## Proteins in single human MDA cancer cells, fresh or fixed for 24 hours at three fixative concentrations

Single cells of the human MDA cancer cell line were isolated either fresh or after 24 hours of fixation at one of three fixative concentrations. Each cell was then dispensed into a well, lysed and digested with trypsin, and its peptides were measured by label-free data-independent mass spectrometry. Fixing cells lets samples be stored and shipped to specialised single-cell proteomics facilities. However, chemical fixatives such as aldehydes crosslink proteins, which can reduce how well proteins are extracted and digested.

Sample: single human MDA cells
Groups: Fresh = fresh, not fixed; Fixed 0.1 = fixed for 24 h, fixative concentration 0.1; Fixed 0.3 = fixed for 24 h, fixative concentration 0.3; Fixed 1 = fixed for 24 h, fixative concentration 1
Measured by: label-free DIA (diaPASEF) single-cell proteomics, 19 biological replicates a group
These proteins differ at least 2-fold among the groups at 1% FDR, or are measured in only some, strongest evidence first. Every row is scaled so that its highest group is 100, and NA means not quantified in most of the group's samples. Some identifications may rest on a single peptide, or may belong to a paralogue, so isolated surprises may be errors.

| gene | description | Fresh | Fixed 0.1 | Fixed 0.3 | Fixed 1 |
| --- | --- | --- | --- | --- | --- |
| H4C1 | Histone H4 | 100 | 87 | 30 | 25 |
| H2AC11/H2AC7/H2AC12/… | Histone H2A type 1 | 100 | 79 | 49 | 33 |
| H2BC12/H2BC12L | Histone H2B type 1-K | 96 | 100 | 56 | 28 |
| H3C1/H3-4/H3C15 | Histone H3.1 | 100 | 100 | 37 | 36 |
| PTMA | Prothymosin alpha | 100 | 62 | 47 | 17 |
| H2BC21 | Histone H2B type 2-E | 100 | 89 | 54 | 37 |
| ANXA5 | Annexin A5 | 100 | 60 | 46 | 38 |
| DBI | Acyl-CoA-binding protein | 100 | 52 | 49 | 38 |
| PGAM1 | Phosphoglycerate mutase 1 | 100 | 60 | 57 | 43 |
| LDHB | L-lactate dehydrogenase B chain | 100 | 68 | 55 | 39 |
| H2AC21 | Histone H2A type 2-B | 100 | 92 | 56 | 44 |
| PNP | Purine nucleoside phosphorylase | 100 | 73 | 75 | 44 |
| TMSB10 | Thymosin beta-10 | 100 | 71 | 68 | 48 |
| MACROH2A2 | Core histone macro-H2A.2 | 93 | 100 | 44 | NA |
| COPG2 | Coatomer subunit gamma-2 | 86 | 100 | 49 | 51 |
| H2AC20/H2AC18 | Histone H2A type 2-C | 83 | 100 | 58 | 44 |
| COX5A | Cytochrome c oxidase subunit 5A, mitochondrial | 100 | 91 | 78 | 48 |
| PSME4 | Proteasome activator complex subunit 4 | NA | NA | 100 | 49 |

Core histones H4, H2A, H2B and H3 are highest in fresh cells or at the lowest fixative concentration and fall steeply at the two higher fixative concentrations. Small, abundant proteins such as prothymosin alpha and thymosin beta-10 follow the same trend. This pattern most likely reflects reduced recovery of crosslinked chromatin and small proteins rather than any change in the cells' biology.